**Human PaTu-8902 pancreatic cancer cells after 7 days of brequinar at two doses [1-370 of 1483]**

PaTu-8902 human pancreatic ductal adenocarcinoma cells were kept for 7 days on DMSO vehicle or on brequinar at 500 nM or 5 µM. Brequinar inhibits dihydroorotate dehydrogenase (DHODH), the mitochondrial enzyme that makes orotate in de novo pyrimidine synthesis. Prolonged treatment lets the cells adapt to ongoing pyrimidine depletion.

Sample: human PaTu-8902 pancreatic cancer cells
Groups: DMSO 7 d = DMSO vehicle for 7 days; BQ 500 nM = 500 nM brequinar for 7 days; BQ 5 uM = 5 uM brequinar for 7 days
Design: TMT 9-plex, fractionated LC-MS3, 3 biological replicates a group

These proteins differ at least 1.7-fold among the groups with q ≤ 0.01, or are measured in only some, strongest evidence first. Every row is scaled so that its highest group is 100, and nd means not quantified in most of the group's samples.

| Gene name | Name | DMSO 7 d | BQ 500 nM | BQ 5 uM |
| --- | --- | --- | --- | --- |
| MUC13 | Mucin-13 | 6 | 27 | 100 |
| PTGES | Prostaglandin E synthase | 7 | 43 | 100 |
| SYTL5 | Synaptotagmin-like protein 5 | 5 | 34 | 100 |
| HLA-DRA | HLA class II histocompatibility antigen, DR alpha chain | 8 | 61 | 100 |
| NMES1 | Normal mucosa of esophagus-specific gene 1 protein | 8 | 67 | 100 |
| HLA-DRB1 | HLA class II histocompatibility antigen, DRB1 beta chain | 8 | 70 | 100 |
| NSA2 | Ribosome biogenesis protein NSA2 homolog | 100 | 26 | 9 |
| SCD | Stearoyl-CoA desaturase | 100 | 28 | 10 |
| HLA-B | HLA class I histocompatibility antigen, B alpha chain | 11 | 83 | 100 |
| DHRS9 | Dehydrogenase/reductase SDR family member 9 | 6 | 26 | 100 |
| OAS2 | 2'-5'-oligoadenylate synthase 2 | 9 | 100 | 39 |
| CHST3 | Carbohydrate sulfotransferase 3 | 12 | 39 | 100 |
| RSL1D1 | Ribosomal L1 domain-containing protein 1 | 100 | 30 | 13 |
| MELTF | Melanotransferrin | 14 | 66 | 100 |
| PDCD11 | Protein RRP5 homolog | 100 | 30 | 13 |
| CD55 | Complement decay-accelerating factor | 14 | 60 | 100 |
| NOL6 | Nucleolar protein 6 | 100 | 27 | 15 |
| SPOUT1 | 28S rRNA (uridine-N(3))-methyltransferase | 100 | 43 | 15 |
| UTP14A | U3 small nucleolar RNA-associated protein 14 homolog A | 100 | 24 | 14 |
| GAS6 | Growth arrest-specific protein 6 | 100 | 40 | 14 |
| S100P | Protein S100-P | 11 | 23 | 100 |
| LGALS9C | Galectin-9C | 14 | 98 | 100 |
| SURF6 | Surfeit locus protein 6 | 100 | 35 | 16 |
| FSAF1 | 40S small subunit processome assembly factor 1 | 100 | 24 | 16 |
| WDR46 | WD repeat-containing protein 46 | 100 | 33 | 18 |
| TXNIP | Thioredoxin-interacting protein | 16 | 44 | 100 |
| MX2 | Interferon-induced GTP-binding protein Mx2 | 14 | 100 | 39 |
| CLIC5 | Chloride intracellular channel protein 5 | 15 | 91 | 100 |
| ICAM1 | Intercellular adhesion molecule 1 | 18 | 64 | 100 |
| PCSK9 | Proprotein convertase subtilisin/kexin type 9 | 100 | 63 | 16 |
| EEF2K | Eukaryotic elongation factor 2 kinase | 100 | 23 | 13 |
| DDX54 | ATP-dependent RNA helicase DDX54 | 100 | 43 | 17 |
| FOSB | Protein FosB | 19 | 56 | 100 |
| SLC2A3 | Solute carrier family 2, facilitated glucose transporter member 3 | 17 | 80 | 100 |
| UPK2 | Uroplakin-2 | 17 | 42 | 100 |
| SLX9 | Ribosome biogenesis protein SLX9 homolog | 100 | 25 | 20 |
| COL18A1 | Collagen alpha-1(XVIII) chain | 100 | 44 | 19 |
| RRP7A | Ribosomal RNA-processing protein 7 homolog A | 100 | 30 | 16 |
| FAM83A | Protein FAM83A | 20 | 40 | 100 |
| HLA-DQB1 | HLA class II histocompatibility antigen, DQ beta 1 chain | 18 | 72 | 100 |
| UTP18 | U3 small nucleolar RNA-associated protein 18 homolog | 100 | 39 | 20 |
| RBM28 | RNA-binding protein 28 | 100 | 42 | 20 |
| PNO1 | RNA-binding protein PNO1 | 100 | 32 | 22 |
| TYMS | Thymidylate synthase | 100 | 26 | 19 |
| RPL7L1 | Ribosomal protein uL30-like | 100 | 36 | 21 |
| ZCCHC9 | Zinc finger CCHC domain-containing protein 9 | 100 | 27 | 20 |
| NIFK | MKI67 FHA domain-interacting nucleolar phosphoprotein | 100 | 41 | 21 |
| FAM120B | Constitutive coactivator of peroxisome proliferator-activated receptor gamma | 100 | 52 | 17 |
| FDFT1 | Squalene synthase | 100 | 54 | 23 |
| SLC35F3 | Solute carrier family 35 member F3 | 100 | 41 | 17 |
| NOC4L | Nucleolar complex protein 4 homolog | 100 | 58 | 23 |
| TCF25 | Ribosome quality control complex subunit TCF25 | 100 | 47 | 23 |
| FAR1 | Fatty acyl-CoA reductase 1 | 100 | 41 | 21 |
| PCDH7 | Protocadherin-7 | 100 | 63 | 23 |
| TAP1 | Antigen peptide transporter 1 | 24 | 90 | 100 |
| MT2A | Metallothionein-2 | 100 | 48 | 15 |
| PROCR | Endothelial protein C receptor | 20 | 100 | 57 |
| RAB27B | Ras-related protein Rab-27B | 25 | 82 | 100 |
| HLA-F | HLA class I histocompatibility antigen, alpha chain F | 19 | 100 | 79 |
| UTP20 | Small subunit processome component 20 homolog | 100 | 34 | 24 |
| LGALS9 | Galectin-9 | 18 | 100 | 43 |
| CARD11 | Caspase recruitment domain-containing protein 11 | 100 | 38 | 20 |
| MX1 | Interferon-induced GTP-binding protein Mx1 | 16 | 100 | 33 |
| FA2H | Fatty acid 2-hydroxylase | 24 | 86 | 100 |
| TNFRSF6B | Tumor necrosis factor receptor superfamily member 6B | 100 | 66 | 20 |
| SLC19A1 | Reduced folate transporter | 100 | 72 | 24 |
| MTHFD2 | Bifunctional methylenetetrahydrofolate dehydrogenase/cyclohydrolase, mitochondrial | 100 | 50 | 23 |
| NOP14 | Nucleolar protein 14 | 100 | 48 | 24 |
| ARID3B | AT-rich interactive domain-containing protein 3B | 24 | 77 | 100 |
| COL12A1 | Collagen alpha-1(XII) chain | 24 | 90 | 100 |
| MYBBP1A | Myb-binding protein 1A | 100 | 68 | 24 |
| AREG | Amphiregulin | 19 | 48 | 100 |
| ATAD2 | ATPase family AAA domain-containing protein 2 | 100 | 28 | 24 |
| EBNA1BP2 | Probable rRNA-processing protein EBP2 | 100 | 54 | 24 |
| PPL | Periplakin | 26 | 63 | 100 |
| AKAP12 | A-kinase anchor protein 12 | 23 | 66 | 100 |
| DDX52 | Probable ATP-dependent RNA helicase DDX52 | 100 | 31 | 24 |
| CDKN2A | Tumor suppressor ARF | 100 | 57 | 24 |
| CHLSN | Protein cholesin | 100 | 60 | 26 |
| NOP9 | Nucleolar protein 9 | 100 | 41 | 26 |
| FAR2 | Fatty acyl-CoA reductase 2 | 100 | 57 | 25 |
| NOP53 | Ribosome biogenesis protein NOP53 | 100 | 43 | 24 |
| CD109 | CD109 antigen | 26 | 89 | 100 |
| MYH15 | Myosin-15 | 26 | 98 | 100 |
| BMS1 | Ribosome biogenesis protein BMS1 homolog | 100 | 37 | 26 |
| CSGALNACT2 | Chondroitin sulfate N-acetylgalactosaminyltransferase 2 | 25 | 71 | 100 |
| CCDC59 | Thyroid transcription factor 1-associated protein 26 | 100 | 27 | 26 |
| NOM1 | Nucleolar MIF4G domain-containing protein 1 | 100 | 44 | 27 |
| CHST4 | Carbohydrate sulfotransferase 4 | 22 | 100 | 55 |
| ANXA9 | Annexin A9 | 27 | 65 | 100 |
| GNL3 | Guanine nucleotide-binding protein-like 3 | 100 | 56 | 26 |
| APOBEC3B | DNA dC->dU-editing enzyme APOBEC-3B | 26 | 65 | 100 |
| NOL3 | Nucleolar protein 3 | 19 | 29 | 100 |
| A2ML1 | Alpha-2-macroglobulin-like protein 1 | 28 | 81 | 100 |
| UTP6 | U3 small nucleolar RNA-associated protein 6 homolog | 100 | 39 | 27 |
| PLAUR | Urokinase plasminogen activator surface receptor | 29 | 88 | 100 |
| PRKAR1B | cAMP-dependent protein kinase type I-beta regulatory subunit | 100 | 52 | 28 |
| PPAN | Suppressor of SWI4 1 homolog | 100 | 48 | 27 |
| TAP2 | Antigen peptide transporter 2 | 30 | 93 | 100 |
| RDH10 | Retinol dehydrogenase 10 | 27 | 60 | 100 |
| DCAF13 | DDB1- and CUL4-associated factor 13 | 100 | 40 | 29 |
| PSMB9 | Proteasome subunit beta type-9 | 25 | 75 | 100 |
| IMP3 | U3 small nucleolar ribonucleoprotein protein IMP3 | 100 | 49 | 25 |
| RRP12 | RRP12-like protein | 100 | 46 | 28 |
| SCEL | Sciellin | 30 | 83 | 100 |
| DNAJC21 | DnaJ homolog subfamily C member 21 | 100 | 43 | 26 |
| PAPSS2 | Bifunctional 3'-phosphoadenosine 5'-phosphosulfate synthase 2 | 22 | 46 | 100 |
| NEURL3 | E3 ubiquitin-protein ligase NEURL3 | 24 | 100 | 54 |
| ANLN | Anillin | 27 | 57 | 100 |
| SLC38A10 | Solute carrier family 38 member 10 | 100 | 60 | 29 |
| IMP4 | U3 small nucleolar ribonucleoprotein protein IMP4 | 100 | 47 | 28 |
| SLC6A6 | Sodium- and chloride-dependent taurine transporter | 100 | 50 | 27 |
| APOL3 | Apolipoprotein L3 | 29 | 100 | 98 |
| CHAF1A | Chromatin assembly factor 1 subunit A | 100 | 83 | 30 |
| NUDCD3 | NudC domain-containing protein 3 | 100 | 35 | 23 |
| OASL | 2'-5'-oligoadenylate synthase-like protein | 29 | 100 | 42 |
| SERPINB5 | Serpin B5 | 23 | 40 | 100 |
| CAPN5 | Calpain-5 | 27 | 61 | 100 |
| NOP16 | Nucleolar protein 16 | 100 | 61 | 29 |
| NAA40 | N-alpha-acetyltransferase 40 | 100 | 44 | 27 |
| SHFL | Shiftless antiviral inhibitor of ribosomal frameshifting protein | 28 | 100 | 69 |
| KLHDC4 | Kelch domain-containing protein 4 | 100 | 37 | 27 |
| CCDC137 | Coiled-coil domain-containing protein 137 | 100 | 44 | 27 |
| PRSS22 | Brain-specific serine protease 4 | 31 | 80 | 100 |
| RBM19 | Probable RNA-binding protein 19 | 100 | 43 | 29 |
| PUM3 | Pumilio homolog 3 | 100 | 46 | 26 |
| APOBEC3F | DNA dC->dU-editing enzyme APOBEC-3F | 30 | 71 | 100 |
| ADAM28 | Disintegrin and metalloproteinase domain-containing protein 28 | 31 | 100 | 75 |
| EPB41L1 | Band 4.1-like protein 1 | 29 | 82 | 100 |
| TGFBR3 | Transforming growth factor beta receptor type 3 | 100 | 72 | 30 |
| RSL24D1 | Probable ribosome biogenesis protein RLP24 | 100 | 65 | 29 |
| TNS3 | Tensin-3 | 100 | 35 | 27 |
| PANX1 | Pannexin-1 | 31 | 87 | 100 |
| RRN3 | RNA polymerase I-specific transcription initiation factor RRN3 | 33 | 91 | 100 |
| RXRA | Retinoic acid receptor RXR-alpha | 100 | 61 | 25 |
| PHLDB1 | Pleckstrin homology-like domain family B member 1 | 100 | 48 | 28 |
| RRP36 | Ribosomal RNA processing protein 36 homolog | 100 | 50 | 25 |
| SEC14L1 | SEC14-like protein 1 | 100 | 33 | 21 |
| GTPBP4 | GTP-binding protein 4 | 100 | 65 | 31 |
| BSPRY | B box and SPRY domain-containing protein | 33 | 77 | 100 |
| PLXNA1 | Plexin-A1 | 100 | 94 | 34 |
| CKAP2 | Cytoskeleton-associated protein 2 | 27 | 51 | 100 |
| LCP1 | Plastin-2 | 23 | 62 | 100 |
| RIOK2 | Serine/threonine-protein kinase RIO2 | 100 | 28 | 26 |
| RCL1 | RNA 3'-terminal phosphate cyclase-like protein | 100 | 38 | 30 |
| ZC3H3 | Zinc finger CCCH domain-containing protein 3 | 100 | 36 | 31 |
| BYSL | Bystin | 100 | 40 | 34 |
| CTSV | Cathepsin L2 | 31 | 100 | 79 |
| BRIX1 | Ribosome biogenesis protein BRX1 homolog | 100 | 57 | 32 |
| CRIM1 | Cysteine-rich motor neuron 1 protein | 100 | 55 | 32 |
| ASNS | Asparagine synthetase [glutamine-hydrolyzing] | 100 | 27 | 29 |
| UTP23 | rRNA-processing protein UTP23 homolog | 100 | 44 | 30 |
| SMYD3 | Histone-lysine N-methyltransferase SMYD3 | 100 | 46 | 29 |
| UVSSA | UV-stimulated scaffold protein A | 100 | 49 | 29 |
| TSTD1 | Thiosulfate:glutathione sulfurtransferase | 34 | 92 | 100 |
| GDPD3 | Lysophospholipase D GDPD3 | 32 | 72 | 100 |
| SQOR | Sulfide:quinone oxidoreductase, mitochondrial | 33 | 91 | 100 |
| TRPC4AP | Short transient receptor potential channel 4-associated protein | 100 | 34 | 27 |
| CEBPB | CCAAT/enhancer-binding protein beta | 32 | 57 | 100 |
| POLR1B | DNA-directed RNA polymerase I subunit RPA2 | 100 | 35 | 34 |
| EDF1 | Endothelial differentiation-related factor 1 | 100 | 49 | 27 |
| ITGB8 | Integrin beta-8 | 32 | 100 | 60 |
| VSIG10L | V-set and immunoglobulin domain-containing protein 10-like | 41 | 100 | 30 |
| SH3BGRL2 | SH3 domain-binding glutamic acid-rich-like protein 2 | 29 | 59 | 100 |
| TMEM205 | Transmembrane protein 205 | 31 | 81 | 100 |
| SAMHD1 | Deoxynucleoside triphosphate triphosphohydrolase SAMHD1 | 30 | 91 | 100 |
| SLC12A7 | Solute carrier family 12 member 7 | 76 | 100 | 34 |
| LTBP3 | Latent-transforming growth factor beta-binding protein 3 | 32 | 100 | 89 |
| DDX56 | Probable ATP-dependent RNA helicase DDX56 | 100 | 41 | 35 |
| UNC5B | Netrin receptor UNC5B | 29 | 100 | 40 |
| SAMD9 | Sterile alpha motif domain-containing protein 9 | 27 | 100 | 88 |
| SUN2 | SUN domain-containing protein 2 | 100 | 72 | 33 |
| XPNPEP3 | Xaa-Pro aminopeptidase 3 | 100 | 52 | 32 |
| WRNIP1 | ATPase WRNIP1 | 34 | 59 | 100 |
| UTP11 | Probable U3 small nucleolar RNA-associated protein 11 | 100 | 33 | 18 |
| IFRD1 | Interferon-related developmental regulator 1 | 32 | 54 | 100 |
| MPHOSPH10 | U3 small nucleolar ribonucleoprotein protein MPP10 | 100 | 55 | 32 |
| SP110 | Sp110 nuclear body protein | 40 | 100 | 33 |
| PWP1 | Periodic tryptophan protein 1 homolog | 100 | 54 | 34 |
| LCN2 | Neutrophil gelatinase-associated lipocalin | 34 | 95 | 100 |
| SLC25A35 | Solute carrier family 25 member 35 | 28 | 76 | 100 |
| WDR36 | WD repeat-containing protein 36 | 100 | 66 | 33 |
| NOL7 | U3 small nucleolar RNA-associated protein NOL7 | 100 | 41 | 35 |
| UTP25 | U3 small nucleolar RNA-associated protein 25 homolog | 100 | 49 | 35 |
| RPF2 | Ribosome production factor 2 homolog | 100 | 66 | 31 |
| TNRC6A | Trinucleotide repeat-containing gene 6A protein | 100 | 51 | 33 |
| HMGCS1 | Hydroxymethylglutaryl-CoA synthase, cytoplasmic | 100 | 43 | 31 |
| RRP15 | RRP15-like protein | 100 | 54 | 31 |
| EFNB2 | Ephrin-B2 | 29 | 67 | 100 |
| PRKACA | cAMP-dependent protein kinase catalytic subunit alpha | 100 | 67 | 32 |
| ACOT2 | Acyl-coenzyme A thioesterase 2, mitochondrial | 36 | 85 | 100 |
| NEU1 | Sialidase-1 | 35 | 81 | 100 |
| RRS1 | Ribosome biogenesis regulatory protein homolog | 100 | 65 | 31 |
| CMIP | C-Maf-inducing protein | 100 | 61 | 37 |
| GRK2 | Beta-adrenergic receptor kinase 1 | 100 | 52 | 32 |
| DDX31 | ATP-dependent DNA helicase DDX31 | 100 | 57 | 35 |
| DNAAF5 | Dynein axonemal assembly factor 5 | 100 | 45 | 36 |
| TDRD7 | Tudor domain-containing protein 7 | 30 | 98 | 100 |
| ABCC5 | ATP-binding cassette sub-family C member 5 | 35 | 87 | 100 |
| DTX4 | E3 ubiquitin-protein ligase DTX4 | 100 | 66 | 31 |
| DDX49 | Probable ATP-dependent RNA helicase DDX49 | 100 | 44 | 35 |
| IDH2 | Isocitrate dehydrogenase [NADP], mitochondrial | 35 | 76 | 100 |
| DDX27 | Probable ATP-dependent RNA helicase DDX27 | 100 | 46 | 36 |
| DCXR | L-xylulose reductase | 35 | 80 | 100 |
| POLB | DNA polymerase beta | 35 | 58 | 100 |
| EPS8 | Epidermal growth factor receptor kinase substrate 8 | 33 | 66 | 100 |
| NANS | N-acetylneuraminate-9-phosphate synthase | 29 | 38 | 100 |
| HELLS | Lymphoid-specific helicase | 100 | 57 | 35 |
| ALPG | Alkaline phosphatase, germ cell type | 30 | 37 | 100 |
| RRM1 | Ribonucleoside-diphosphate reductase large subunit | 100 | 43 | 27 |
| SRFBP1 | Serum response factor-binding protein 1 | 100 | 54 | 34 |
| SLC26A2 | Sulfate transporter | 36 | 51 | 100 |
| ORC1 | Origin recognition complex subunit 1 | 100 | 44 | 34 |
| PWP2 | Periodic tryptophan protein 2 homolog | 100 | 74 | 36 |
| JCAD | Junctional cadherin 5-associated protein | 35 | 88 | 100 |
| DNTTIP2 | Deoxynucleotidyltransferase terminal-interacting protein 2 | 100 | 43 | 32 |
| GDPD1 | Lysophospholipase D GDPD1 | 32 | 54 | 100 |
| LTV1 | Protein LTV1 homolog | 100 | 42 | 35 |
| LRPAP1 | Alpha-2-macroglobulin receptor-associated protein | 100 | 43 | 35 |
| CHD7 | Chromodomain-helicase-DNA-binding protein 7 | 100 | 55 | 35 |
| ODF2 | Outer dense fiber protein 2 | 100 | 54 | 36 |
| PNPLA8 | Calcium-independent phospholipase A2-gamma | 33 | 75 | 100 |
| DPYD | Dihydropyrimidine dehydrogenase [NADP(+)] | 100 | 37 | 32 |
| RBIS | Ribosomal biogenesis factor | 48 | 100 | 38 |
| TCAF1 | TRPM8 channel-associated factor 1 | 100 | 45 | 33 |
| GAA | Lysosomal alpha-glucosidase | 38 | 92 | 100 |
| ARRDC1 | Arrestin domain-containing protein 1 | 100 | 66 | 36 |
| GRAMD2B | GRAM domain-containing protein 2B | 36 | 84 | 100 |
| DIS3 | Exosome complex exonuclease RRP44 | 34 | 42 | 100 |
| MAK16 | Protein MAK16 homolog | 100 | 72 | 33 |
| ARHGAP18 | Rho GTPase-activating protein 18 | 100 | 32 | 35 |
| MLYCD | Malonyl-CoA decarboxylase, mitochondrial | 32 | 74 | 100 |
| TIMM9 | Mitochondrial import inner membrane translocase subunit Tim9 | 31 | 52 | 100 |
| CETN2 | Centrin-2 | 100 | 78 | 31 |
| MAN2B2 | Epididymis-specific alpha-mannosidase | 32 | 86 | 100 |
| DHRS3 | Short-chain dehydrogenase/reductase 3 | 37 | 64 | 100 |
| ARVCF | Splicing regulator ARVCF | 100 | 82 | 38 |
| SCLY | Selenocysteine lyase | 33 | 48 | 100 |
| CD99 | H7C2F2_HUMAN CD99 antigen | 26 | 45 | 100 |
| DDX60 | Probable ATP-dependent RNA helicase DDX60 | 37 | 100 | 40 |
| GATM | Glycine amidinotransferase, mitochondrial | 37 | 94 | 100 |
| RMDN2 | Regulator of microtubule dynamics protein 2 | 37 | 74 | 100 |
| CALB1 | Calbindin | 100 | 27 | 67 |
| TSPAN1 | Tetraspanin-1 | 86 | 100 | 36 |
| ITGA3 | Integrin alpha-3 | 100 | 71 | 39 |
| UPP1 | Uridine phosphorylase 1 | 31 | 37 | 100 |
| NCOA4 | Nuclear receptor coactivator 4 | 100 | 64 | 36 |
| UCKL1 | Uridine-cytidine kinase-like 1 | 100 | 52 | 33 |
| PHLDB3 | Pleckstrin homology-like domain family B member 3 | 35 | 58 | 100 |
| UGDH | UDP-glucose 6-dehydrogenase | 32 | 37 | 100 |
| PAK1IP1 | p21-activated protein kinase-interacting protein 1 | 100 | 58 | 38 |
| NSD2 | Histone-lysine N-methyltransferase NSD2 | 100 | 72 | 37 |
| DDX24 | ATP-dependent RNA helicase DDX24 | 100 | 48 | 40 |
| RPL4 | Large ribosomal subunit protein uL4 | 100 | 59 | 38 |
| FASN | Fatty acid synthase | 100 | 37 | 32 |
| SH3GL1 | Endophilin-A2 | 100 | 48 | 32 |
| PRDX5 | Peroxiredoxin-5, mitochondrial | 40 | 64 | 100 |
| MAN2B1 | Lysosomal alpha-mannosidase | 38 | 77 | 100 |
| H1-4 | Histone H1.4 | 100 | 47 | 30 |
| PGAP1 | GPI inositol-deacylase | 31 | 75 | 100 |
| RPL6 | Large ribosomal subunit protein eL6 | 100 | 51 | 38 |
| GPRC5A | Retinoic acid-induced protein 3 | 37 | 62 | 100 |
| TBCA | Tubulin-specific chaperone A | 100 | 47 | 32 |
| GSN | Gelsolin | 30 | 63 | 100 |
| P2RX4 | P2X purinoceptor 4 | 38 | 100 | 93 |
| PLXND1 | Plexin-D1 | 100 | 68 | 36 |
| SMPDL3B | Acid sphingomyelinase-like phosphodiesterase 3b | 40 | 100 | 95 |
| GALNT10 | Polypeptide N-acetylgalactosaminyltransferase 10 | 100 | 75 | 37 |
| TAPBP | Tapasin | 40 | 100 | 100 |
| SPINT2 | Kunitz-type protease inhibitor 2 | 100 | 76 | 36 |
| CNBP | CCHC-type zinc finger nucleic acid binding protein | 100 | 53 | 30 |
| RPS11 | Small ribosomal subunit protein uS17 | 100 | 55 | 35 |
| RPL38 | Large ribosomal subunit protein eL38 | 100 | 52 | 34 |
| MT1E | Metallothionein-1E | 100 | 57 | 28 |
| DHTKD1 | 2-oxoadipate dehydrogenase complex component E1 | 40 | 84 | 100 |
| ISG15 | Ubiquitin-like protein ISG15 | 31 | 100 | 87 |
| BIN1 | Myc box-dependent-interacting protein 1 | 100 | 38 | 31 |
| PSMB8 | Proteasome subunit beta type-8 | 37 | 73 | 100 |
| SERPINE2 | Glia-derived nexin | 36 | 100 | 81 |
| RPL7 | Large ribosomal subunit protein uL30 | 100 | 59 | 39 |
| GK | Glycerol kinase | 42 | 98 | 100 |
| CMPK2 | UMP-CMP kinase 2, mitochondrial | 34 | 100 | 73 |
| FAM50A | Protein FAM50A | 33 | 46 | 100 |
| PTPRB | Receptor-type tyrosine-protein phosphatase beta | 57 | 100 | 38 |
| EVPL | Envoplakin | 40 | 79 | 100 |
| PLSCR1 | Phospholipid scramblase 1 | 40 | 100 | 79 |
| NECTIN1 | Nectin-1 | 100 | 63 | 37 |
| CCDC86 | Coiled-coil domain-containing protein 86 | 100 | 58 | 40 |
| ATAD5 | ATPase family AAA domain-containing protein 5 | 100 | 62 | 39 |
| LRP8 | Low-density lipoprotein receptor-related protein 8 | 100 | 49 | 35 |
| TST | Thiosulfate sulfurtransferase | 39 | 100 | 96 |
| CMAS | N-acylneuraminate cytidylyltransferase | 40 | 66 | 100 |
| PHLDB2 | Pleckstrin homology-like domain family B member 2 | 41 | 57 | 100 |
| NQO1 | NAD(P)H dehydrogenase [quinone] 1 | 100 | 57 | 40 |
| VAT1 | Synaptic vesicle membrane protein VAT-1 homolog | 37 | 60 | 100 |
| STIM1 | Stromal interaction molecule 1 | 42 | 86 | 100 |
| ATP23 | Mitochondrial inner membrane protease ATP23 homolog | 36 | 85 | 100 |
| REEP3 | Receptor expression-enhancing protein 3 | 38 | 80 | 100 |
| ERAP1 | Endoplasmic reticulum aminopeptidase 1 | 40 | 75 | 100 |
| USP11 | Ubiquitin carboxyl-terminal hydrolase 11 | 37 | 60 | 100 |
| RPS13 | Small ribosomal subunit protein uS15 | 100 | 58 | 39 |
| DHRS7B | Dehydrogenase/reductase SDR family member 7B | 40 | 81 | 100 |
| RPF1 | Ribosome production factor 1 | 100 | 42 | 33 |
| DBR1 | Lariat debranching enzyme | 35 | 52 | 100 |
| NACA | Nascent polypeptide-associated complex subunit alpha | 100 | 36 | 29 |
| ARFRP1 | ADP-ribosylation factor-related protein 1 | 100 | 90 | 39 |
| CRIP1 | Cysteine-rich protein 1 | 100 | 39 | 28 |
| ABT1 | Activator of basal transcription 1 | 100 | 46 | 40 |
| CEMIP2 | Cell surface hyaluronidase CEMIP2 | 41 | 100 | 94 |
| RPL18A | Large ribosomal subunit protein eL20 | 100 | 57 | 39 |
| RPL7A | Large ribosomal subunit protein eL8 | 100 | 60 | 41 |
| CKAP2L | Cytoskeleton-associated protein 2-like | 41 | 88 | 100 |
| SIRT1 | NAD-dependent protein deacetylase sirtuin-1 | 37 | 54 | 100 |
| SERAC1 | Protein SERAC1 | 38 | 71 | 100 |
| SLC5A3 | Sodium/myo-inositol cotransporter | 36 | 100 | 51 |
| PARP9 | Protein mono-ADP-ribosyltransferase PARP9 | 37 | 100 | 66 |
| IQGAP3 | Ras GTPase-activating-like protein IQGAP3 | 100 | 64 | 40 |
| XPC | DNA repair protein complementing XP-C cells | 100 | 66 | 39 |
| RPL31 | Large ribosomal subunit protein eL31 | 100 | 57 | 38 |
| RPS18 | Small ribosomal subunit protein uS13 | 100 | 59 | 36 |
| LIMA1 | LIM domain and actin-binding protein 1 | 41 | 90 | 100 |
| CHEK2 | Serine/threonine-protein kinase Chk2 | 36 | 74 | 100 |
| FBXL2 | F-box/LRR-repeat protein 2 | 100 | 85 | 40 |
| NR3C1 | Glucocorticoid receptor | 39 | 58 | 100 |
| KLHDC3 | Kelch domain-containing protein 3 | 100 | 46 | 40 |
| GNL3L | Guanine nucleotide-binding protein-like 3-like protein | 48 | 100 | 41 |
| SEMA4D | Semaphorin-4D | 100 | 65 | 38 |
| RPS25 | Small ribosomal subunit protein eS25 | 100 | 62 | 38 |
| RPL28 | Large ribosomal subunit protein eL28 | 100 | 57 | 37 |
| LAMA5 | Laminin subunit alpha-5 | 100 | 76 | 40 |
| GABARAPL2 | Gamma-aminobutyric acid receptor-associated protein-like 2 | 100 | 70 | 43 |
| PROM2 | Prominin-2 | 100 | 97 | 41 |
| ARRB1 | Beta-arrestin-1 | 100 | 70 | 40 |
| DOCK6 | Dedicator of cytokinesis protein 6 | 42 | 82 | 100 |
| NOL10 | Nucleolar protein 10 | 100 | 71 | 40 |
| RPS16 | Small ribosomal subunit protein uS9 | 100 | 53 | 36 |
| RPL13A | Large ribosomal subunit protein uL13 | 100 | 61 | 39 |
| OMA1 | Metalloendopeptidase OMA1, mitochondrial | 100 | 64 | 40 |
| GNB2L1 | D6RF23_HUMAN Guanine nucleotide-binding protein subunit beta-2-like 1 | 100 | 52 | 37 |
| MIX23 | Protein MIX23 | 41 | 95 | 100 |
| CCBL1 | B7Z4W5_HUMAN Cysteine conjugate-beta lyase cytoplasmic (Glutamine transaminase K, kyneurenine aminotransferase), isoform CRA_b | 39 | 100 | 94 |
| DDX10 | Probable ATP-dependent RNA helicase DDX10 | 100 | 59 | 40 |
| CTH | Cystathionine gamma-lyase | 36 | 54 | 100 |
| MECOM | Histone-lysine N-methyltransferase MECOM | 100 | 60 | 37 |
| MPG | DNA-3-methyladenine glycosylase | 100 | 66 | 41 |
| RPS15A | Small ribosomal subunit protein uS8 | 100 | 58 | 38 |
| CETN3 | Centrin-3 | 100 | 65 | 35 |
| ASTE1 | Single-strand DNA endonuclease ASTE1 | 100 | 63 | 38 |
| RNF19B | E3 ubiquitin-protein ligase RNF19B | 100 | 75 | 39 |
| ZNF593 | Zinc finger protein 593 | 69 | 100 | 38 |
| ALDH4A1 | Delta-1-pyrroline-5-carboxylate dehydrogenase, mitochondrial | 40 | 83 | 100 |
| REXO4 | RNA exonuclease 4 | 100 | 60 | 39 |
| PPP1R3F | Protein phosphatase 1 regulatory subunit 3F | 38 | 100 | 93 |
| MTSS2 | Protein MTSS 2 | 100 | 58 | 36 |
| RECQL | ATP-dependent DNA helicase Q1 | 37 | 52 | 100 |
| HDLBP | Vigilin | 100 | 66 | 40 |
| UTP3 | Something about silencing protein 10 | 100 | 63 | 35 |
| LIG4 | DNA ligase 4 | 39 | 53 | 100 |
| SP100 | Nuclear autoantigen Sp-100 | 43 | 100 | 68 |
| RPL35A | Large ribosomal subunit protein eL33 | 100 | 61 | 40 |
| RPL27A | Large ribosomal subunit protein uL15 | 100 | 60 | 40 |
| FURIN | Furin | 100 | 85 | 40 |
| BCO2 | Carotenoid-cleaving dioxygenase, mitochondrial | 53 | 100 | 39 |
| NAT10 | RNA cytidine acetyltransferase | 100 | 61 | 42 |
| ERBB3 | Receptor tyrosine-protein kinase erbB-3 | 100 | 58 | 39 |
| ATP2C2 | Calcium-transporting ATPase type 2C member 2 | 100 | 63 | 38 |
| ATL2 | Atlastin-2 | 43 | 66 | 100 |
| NT5DC2 | 5'-nucleotidase domain-containing protein 2 | 100 | 71 | 40 |
| RPS17 | Small ribosomal subunit protein eS17 | 100 | 61 | 39 |
| BTF3 | Transcription factor BTF3 | 100 | 37 | 30 |

With brequinar, HLA class II chains (HLA-DRA, HLA-DRB1) and HLA-B rise, along with the complement regulator CD55 and ICAM1. This suggests heightened antigen presentation and inflammatory signalling. The interferon-induced proteins OAS2 and MX2 peak at 500 nM rather than 5 µM, while nucleolar rRNA-processing factors, the fatty-acid desaturase SCD and the LDL-receptor regulator PCSK9 fall with dose.